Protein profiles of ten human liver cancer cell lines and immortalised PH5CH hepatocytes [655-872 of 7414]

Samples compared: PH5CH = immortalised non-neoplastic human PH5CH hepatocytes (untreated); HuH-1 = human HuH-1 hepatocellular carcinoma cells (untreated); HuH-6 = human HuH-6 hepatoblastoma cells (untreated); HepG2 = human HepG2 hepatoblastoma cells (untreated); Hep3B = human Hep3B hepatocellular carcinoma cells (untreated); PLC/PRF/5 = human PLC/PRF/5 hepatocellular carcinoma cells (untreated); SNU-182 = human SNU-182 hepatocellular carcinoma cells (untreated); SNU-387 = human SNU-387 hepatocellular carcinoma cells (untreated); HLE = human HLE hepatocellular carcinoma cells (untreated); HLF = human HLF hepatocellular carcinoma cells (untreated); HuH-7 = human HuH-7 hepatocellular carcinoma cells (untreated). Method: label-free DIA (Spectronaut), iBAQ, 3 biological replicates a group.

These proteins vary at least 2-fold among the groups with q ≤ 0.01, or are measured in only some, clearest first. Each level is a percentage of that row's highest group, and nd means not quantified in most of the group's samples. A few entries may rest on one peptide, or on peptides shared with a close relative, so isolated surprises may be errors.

symbol,protein_id,PH5CH,HuH-1,HuH-6,HepG2,Hep3B,PLC/PRF/5,SNU-182,SNU-387,HLE,HLF,HuH-7
APOE,P02649,8,20,77,64,100,84,24,25,8,4,97
IBTK,Q9P2D0,5,14,34,28,21,100,1,6,12,10,15
GBP2,P32456,nd,27,nd,8,5,62,2,100,2,4,7
AGMAT,Q9BSE5,<1,42,33,100,44,26,<1,nd,nd,nd,27
MTF2,Q9Y483,70,100,41,49,69,67,52,4,52,62,61
ERCC6L,Q2NKX8,96,56,31,10,17,79,52,52,100,92,22
BCAR3,O75815,60,13,8,4,1,nd,4,100,15,8,5
CDC25B,P30305,64,nd,12,<1,11,11,5,100,55,60,13
SELENOF,O60613,23,11,20,28,42,25,52,100,6,5,29
SP100,P23497,50,18,9,15,17,8,16,100,44,39,13
EFEMP1,Q12805,13,nd,<1,<1,<1,nd,69,100,nd,nd,4
ASAH1,Q13510,7,12,14,69,32,100,13,39,24,20,35
CLIC4,Q9Y696,26,9,41,24,16,16,74,100,27,33,33
SLC29A1,Q99808,100,48,63,48,37,50,2,53,79,74,31
GLRX,P35754,4,64,30,59,2,100,31,30,2,19,27
LGALS3,P17931,13,nd,100,8,4,34,14,94,6,1,40
LCP1,P13796,5,21,6,3,4,100,16,15,4,11,9
JUN,P05412,90,13,9,9,24,3,32,100,66,31,24
GLB1,P16278,14,40,68,100,42,41,77,88,17,16,67
ARID3B,Q8IVW6,nd,11,100,15,35,26,20,nd,3,4,74
AGPS,O00116,32,13,73,13,52,78,42,78,40,34,100
MYO1E,Q12965,28,42,23,18,32,100,8,17,30,25,31
MTARC2,Q969Z3,53,100,11,52,65,42,31,71,4,2,44
RCN1,Q15293,18,10,31,9,30,9,49,100,22,19,9
TRIP6,Q15654,100,89,34,4,76,<1,36,83,2,nd,73
GPC3,P51654,nd,6,11,100,14,6,nd,nd,nd,nd,14
MSI2,Q96DH6,19,44,82,100,48,54,46,8,21,23,86
PLAAT3,P53816,63,30,29,nd,6,51,3,9,66,71,100
TCIRG1,Q13488,29,9,5,15,15,10,2,100,38,45,15
PPT2,Q9UMR5,21,7,100,14,11,15,26,4,3,6,22
SEPHS2,Q99611,6,38,5,58,55,100,35,6,9,10,36
CTPS2,Q9NRF8,7,8,11,13,17,25,100,10,5,8,13
DDX53,Q86TM3,nd,nd,<1,<1,nd,100,30,nd,nd,<1,nd
RHPN2,Q8IUC4,29,32,59,23,43,100,67,4,22,40,35
AGFG2,O95081,9,18,20,38,31,41,8,9,7,10,100
NRCAM,Q92823,<1,100,6,1,3,<1,<1,1,1,1,22
CTSB,P07858,13,7,53,100,7,20,16,88,46,26,14
GULP1,Q9UBP9,23,50,9,nd,21,45,51,3,33,35,100
PPP3CA,Q08209,42,19,9,26,40,9,91,100,26,25,35
MAGED4,Q96JG8,11,3,54,62,11,12,100,6,nd,nd,nd
ERLIN1,O75477,36,37,62,67,44,95,11,85,94,100,48
SLC2A6,Q9UGQ3,60,45,84,48,37,77,50,1,55,36,100
ANKLE2,Q86XL3,46,7,72,17,69,50,100,55,36,47,36
CD276,Q5ZPR3,25,25,100,16,34,22,22,84,nd,2,71
NAALAD2,Q9Y3Q0,nd,nd,100,3,8,nd,nd,nd,2,2,11
GNG5,P63218,6,58,77,87,52,97,8,4,36,49,100
ATG12,O94817,4,94,96,94,99,100,90,8,89,92,83
CEP55,Q53EZ4,56,37,8,2,29,28,17,65,100,94,36
TOM1L1,O75674,33,66,35,44,69,59,4,100,64,65,17
RAB27A,P51159,41,40,14,16,18,17,19,100,6,8,22
MKI67,P46013,88,75,98,11,23,57,30,40,100,83,60
PLBD1,Q6P4A8,nd,nd,10,nd,2,100,nd,7,47,38,54
FRAS1,Q86XX4,13,14,82,75,100,54,24,19,11,12,67
MYH14,Q7Z406,<1,93,54,70,100,50,23,<1,5,<1,46
FGL1,Q08830,nd,100,nd,56,36,6,nd,nd,nd,nd,1
KSR1,Q8IVT5,23,3,23,6,1,3,100,<1,34,27,3
MICAL3,Q7RTP6,67,42,52,23,73,8,48,52,99,100,83
SARG,Q9BW04,2,12,73,<1,100,nd,4,<1,nd,nd,2
RPS4Y1,P22090,4,17,12,100,1,2,19,<1,2,1,1
RAI1,Q7Z5J4,25,25,17,20,26,4,100,13,16,21,14
FKBP10,Q96AY3,18,nd,32,30,32,31,100,36,35,39,19
UGT1A6,P19224,nd,100,nd,nd,nd,nd,<1,7,nd,nd,nd
AGPAT2,O15120,31,100,32,4,54,31,34,19,nd,6,59
SLC35D2,Q76EJ3,<1,52,77,76,100,88,49,6,nd,nd,99
CFAP36,Q96G28,27,3,17,5,17,29,100,14,79,60,12
SKP2,Q13309,59,27,72,34,90,3,44,11,13,21,100
PIPOX,Q9P0Z9,nd,nd,48,100,nd,nd,nd,nd,nd,<1,nd
AGT,P01019,nd,19,9,60,43,100,nd,nd,nd,nd,29
PREX1,Q8TCU6,3,nd,nd,nd,nd,<1,8,26,100,99,nd
KIF13B,Q9NQT8,36,22,24,59,100,83,5,26,17,11,99
SLC17A5,Q9NRA2,1,15,22,14,34,100,17,24,5,6,40
ARB2A,Q8WUF8,18,15,14,34,8,4,100,44,17,19,13
EHHADH,Q08426,13,12,62,100,34,18,12,11,7,3,59
PACSIN3,Q9UKS6,60,46,42,100,87,45,16,11,23,29,53
MYLK,Q15746,44,15,6,35,34,nd,15,100,21,19,28
PPM1F,P49593,10,7,6,7,7,3,100,13,6,12,13
UBASH3A,P57075,14,3,11,4,11,4,2,nd,100,47,4
PSME2,Q9UL46,39,64,10,100,28,33,7,60,31,47,49
ENOSF1,Q7L5Y1,25,63,7,15,21,100,17,14,17,31,2
ELAC2,Q9BQ52,19,37,19,14,22,15,100,6,14,22,16
NUMA1,Q14980,20,24,15,18,12,16,17,100,32,26,17
DBN1,Q16643,76,18,21,12,73,5,78,19,42,27,100
MSTO1,Q9BUK6,22,68,54,26,23,100,12,54,64,64,39
ECT2,Q9H8V3,73,45,100,8,80,60,11,17,21,21,46
WIPI1,Q5MNZ9,7,4,14,34,19,100,25,51,6,8,42
ARSL,P51690,1,nd,51,33,nd,nd,nd,nd,11,16,100
TBCEL,Q5QJ74,32,4,36,61,42,64,100,72,55,49,66
CST3,P01034,12,16,100,75,14,20,26,65,13,16,19
ARL6IP5,O75915,22,25,11,21,19,17,29,100,42,40,10
UGCG,Q16739,36,6,28,2,11,16,33,43,100,91,24
ARHGEF18,Q6ZSZ5,100,14,37,21,74,6,65,19,55,68,39
LGALS4,P56470,<1,100,nd,<1,nd,nd,<1,nd,<1,nd,nd
MCCC1,Q96RQ3,36,100,45,61,55,66,26,28,8,7,54
CRIM1,Q9NZV1,39,nd,62,14,1,6,100,7,37,47,7
REPS2,Q8NFH8,<1,<1,nd,nd,nd,nd,100,34,nd,nd,nd
PPM1H,Q9ULR3,45,nd,22,51,35,26,100,nd,5,8,31
SLC44A2,Q8IWA5,100,nd,nd,5,nd,2,31,55,6,6,7
FAM3C,Q92520,15,8,14,9,5,15,32,100,12,8,23
NEU1,Q99519,19,11,nd,46,70,100,5,22,9,16,30
RAB22A,Q9UL26,60,66,45,29,10,59,86,100,58,51,25
ENDOG,Q14249,21,53,38,44,100,26,42,6,31,29,69
FAHD1,Q6P587,29,45,8,100,43,64,57,35,75,63,22
P4HB,P07237,15,26,33,58,58,90,35,100,18,20,75
CAV2,P51636,28,7,nd,nd,2,1,36,100,78,45,2
LRP1,Q07954,18,46,62,34,7,17,41,46,3,8,100
TRMT2A,Q8IZ69,8,26,18,9,27,14,100,4,10,15,17
NIPSNAP2,O75323,51,7,28,78,77,65,100,60,52,54,15
ZNF185,O15231,100,nd,7,<1,nd,<1,15,11,<1,<1,<1
STS,P08842,3,nd,100,<1,nd,10,nd,nd,8,nd,2
ALDH1A2,O94788,2,100,5,23,46,50,11,2,22,4,42
RNASET2,O00584,7,16,16,100,8,75,39,17,nd,2,6
TGFBR3,Q03167,nd,15,5,100,nd,40,nd,nd,1,nd,32
SLC27A2,O14975,nd,67,93,100,54,15,8,nd,nd,nd,1
PGM3,O95394,13,33,33,49,36,100,28,80,24,26,62
TMEM109,Q9BVC6,93,40,40,10,81,49,95,100,56,54,98
PGD,P52209,11,100,23,19,19,78,14,17,11,14,33
EPB41L5,Q9HCM4,18,31,48,60,31,62,65,1,9,5,100
EPB41L1,Q9H4G0,18,100,12,25,nd,20,41,17,1,<1,3
GPI,P06744,27,100,15,30,21,67,33,42,19,22,22
HNF1B,P35680,66,nd,nd,<1,55,62,nd,nd,100,83,51
MACF1,Q9UPN3,22,14,36,23,35,26,29,56,100,99,23
PLD1,Q13393,2,2,80,52,65,100,12,5,13,47,91
ARL2BP,Q9Y2Y0,30,19,28,54,4,20,54,94,100,49,35
SULT1C4,O75897,4,nd,nd,2,60,92,<1,nd,8,40,100
NTS,P30990,nd,nd,nd,nd,21,100,nd,nd,nd,nd,<1
DHRS4,Q9BTZ2,6,24,7,100,6,24,47,55,37,39,50
KIFC1,Q9BW19,78,29,59,27,100,34,9,73,74,81,48
TMEM65,Q6PI78,60,18,41,10,7,7,100,70,22,21,19
EIF1AX,P47813,14,13,16,12,10,29,100,16,18,17,23
KIF2C,Q99661,53,32,100,11,31,22,17,17,52,56,40
DPYD,Q12882,2,nd,<1,<1,2,<1,2,100,4,2,4
CMTM7,Q96FZ5,5,7,16,8,5,3,5,100,2,2,11
SPC24,Q8NBT2,77,21,14,6,39,15,42,100,47,41,32
SMURF2,Q9HAU4,49,31,nd,47,4,6,3,40,93,100,nd
NFXL1,Q6ZNB6,19,100,43,55,81,60,26,5,16,15,37
NID1,P14543,7,12,100,23,31,11,14,nd,4,6,32
CYP4F11,Q9HBI6,<1,100,11,20,<1,3,nd,3,nd,nd,4
GSR,P00390,24,80,32,93,57,94,10,45,30,24,100
PIK3AP1,Q6ZUJ8,1,47,1,nd,85,62,8,nd,2,1,100
ISOC1,Q96CN7,22,71,56,97,57,76,14,47,73,62,100
P3H2,Q8IVL5,36,3,35,4,7,14,73,52,63,100,39
IGF2,P01344,8,17,11,71,42,4,86,32,23,14,100
HYOU1,Q9Y4L1,15,25,32,74,27,100,27,23,19,23,41
FTH1,P02794,32,8,7,15,10,5,30,70,25,14,100
NT5DC1,Q5TFE4,19,71,48,40,50,100,11,71,46,51,62
MAGI1,Q96QZ7,11,28,80,100,56,45,44,17,3,3,46
NIBAN2,Q96TA1,34,21,16,15,13,13,25,100,39,45,14
DNMT3B,Q9UBC3,1,1,100,3,25,7,nd,nd,2,3,25
TGFBI,Q15582,4,4,<1,5,7,5,58,100,15,2,13
ADGRE5,P48960,29,24,14,2,5,23,8,100,3,nd,14
TST,Q16762,16,91,17,59,67,100,17,28,3,10,34
SLC25A15,Q9Y619,11,14,18,39,9,100,15,8,7,7,22
CTSD,P07339,14,18,45,27,40,27,26,100,16,18,20
OSBPL3,Q9H4L5,16,25,43,25,49,8,19,100,8,10,25
DGLUCY,Q7Z3D6,35,nd,47,100,5,nd,94,34,24,13,4
NMRAL1,Q9HBL8,50,5,nd,31,50,28,49,73,95,100,11
SOD2,P04179,16,36,8,64,45,100,18,57,9,14,23
PGK1,P00558,37,57,30,33,24,91,46,100,41,34,13
GPC4,O75487,1,<1,2,1,5,3,100,nd,nd,<1,1
SYAP1,Q96A49,22,6,9,5,10,26,100,41,26,16,31
MVB12B,Q9H7P6,5,4,43,78,100,10,47,nd,2,nd,84
SHROOM1,Q2M3G4,18,100,2,22,37,16,13,34,11,5,15
KEAP1,Q14145,92,66,13,24,62,24,25,100,34,36,51
CD109,Q6YHK3,23,2,6,10,2,100,nd,22,51,43,2
FBXO22,Q8NEZ5,32,93,87,100,26,13,26,22,30,34,42
ETHE1,O95571,17,25,38,50,13,100,46,46,21,22,17
ALDH2,P05091,4,91,27,56,49,100,10,15,13,5,60
IRF2BPL,Q9H1B7,25,3,16,32,9,15,31,71,100,68,19
PDIA5,Q14554,23,20,73,100,50,87,38,63,16,16,89
TSPO,P30536,47,48,nd,nd,7,23,7,100,29,25,4
TXNRD1,Q16881,13,100,24,14,8,23,15,30,12,14,19
MRS2,Q9HD23,10,9,100,39,35,37,13,nd,5,3,8
ARL6IP6,Q8N6S5,29,8,18,35,30,14,8,100,43,46,21
YBX3,P16989,71,7,100,54,34,40,35,56,70,69,33
PNPLA4,P41247,15,5,100,45,16,39,33,nd,nd,nd,29
RECQL4,O94761,100,53,42,2,45,14,24,nd,20,17,43
TBC1D4,O60343,18,15,4,100,24,25,33,55,5,4,28
CD58,P19256,20,9,8,7,7,10,7,100,14,11,4
SPATS2L,Q9NUQ6,29,53,92,86,81,11,30,74,31,34,100
QNG1,Q5T6V5,55,51,70,100,84,70,7,71,32,48,71
MCAM,P43121,95,nd,36,24,24,3,76,100,5,2,26
MYL6,P60660,41,7,9,4,10,5,35,100,28,17,23
CALU,O43852,26,6,23,16,16,13,31,100,17,11,30
CYP24A1,Q07973,11,17,7,22,8,100,8,6,6,7,6
ARHGEF10L,Q9HCE6,nd,4,4,15,9,100,<1,<1,nd,nd,5
EPHB2,P29323,19,2,50,1,2,2,49,34,100,56,2
TMSB10,P63313,46,7,8,8,33,12,41,100,75,53,27
CLDN1,O95832,2,20,nd,26,100,33,7,7,10,7,84
CGN,Q9P2M7,31,47,100,20,71,63,25,<1,41,32,69
MAP2K3,P46734,30,38,20,31,22,27,47,13,66,100,7
PRR36,Q9H6K5,30,nd,8,<1,100,1,2,nd,2,1,nd
SALL4,Q9UJQ4,<1,nd,100,nd,2,3,<1,<1,4,nd,nd
BCAS1,O75363,nd,100,4,3,4,74,nd,<1,nd,nd,nd
IVNS1ABP,Q9Y6Y0,42,10,9,19,24,13,100,5,16,17,17
MID1IP1,Q9NPA3,6,100,nd,1,7,10,nd,2,7,6,32
EARS2,Q5JPH6,36,31,38,100,48,42,21,10,56,52,35
ABCB1,P08183,100,26,nd,46,28,2,nd,nd,3,4,36
IMPDH1,P20839,54,100,42,30,18,14,28,41,10,7,34
CUTC,Q9NTM9,13,44,21,28,17,100,7,31,40,56,15
RBPMS2,Q6ZRY4,13,nd,100,nd,23,8,6,nd,nd,nd,24
BIN1,O00499,43,49,51,2,10,75,36,57,12,15,100
RAD51AP1,Q96B01,54,56,51,16,57,27,2,18,100,82,76
NEK9,Q8TD19,100,41,80,98,99,41,12,99,68,74,54
CRYBG2,Q8N1P7,nd,nd,100,2,3,15,nd,nd,nd,2,3
NRP1,O14786,40,33,18,9,22,65,2,100,10,11,44
CLN3,Q13286,38,49,24,48,100,54,3,13,42,37,37
ATAD3B,Q5T9A4,27,37,98,31,10,100,25,20,43,34,48
ANKRD50,Q9ULJ7,85,2,4,13,25,11,100,19,40,40,22
MYL6B,P14649,37,5,6,3,9,5,31,100,27,14,17
LOX,P28300,3,2,<1,11,11,nd,100,71,9,2,24
DHRS7B,Q6IAN0,29,41,23,24,36,13,100,10,14,17,9
CDK6,Q00534,25,22,100,37,74,9,29,33,23,31,13
SLIT1,O75093,10,6,8,6,5,9,21,100,7,6,17
PLEKHO2,Q8TD55,34,6,17,10,7,7,31,100,11,17,5
ECE1,P42892,24,3,24,5,5,6,24,100,20,32,28
TANC1,Q9C0D5,62,43,32,5,26,31,55,100,3,2,59
TAPT1,Q6NXT6,8,2,nd,22,100,76,28,19,18,14,88
SLC25A35,Q3KQZ1,7,8,2,nd,7,100,nd,5,nd,21,4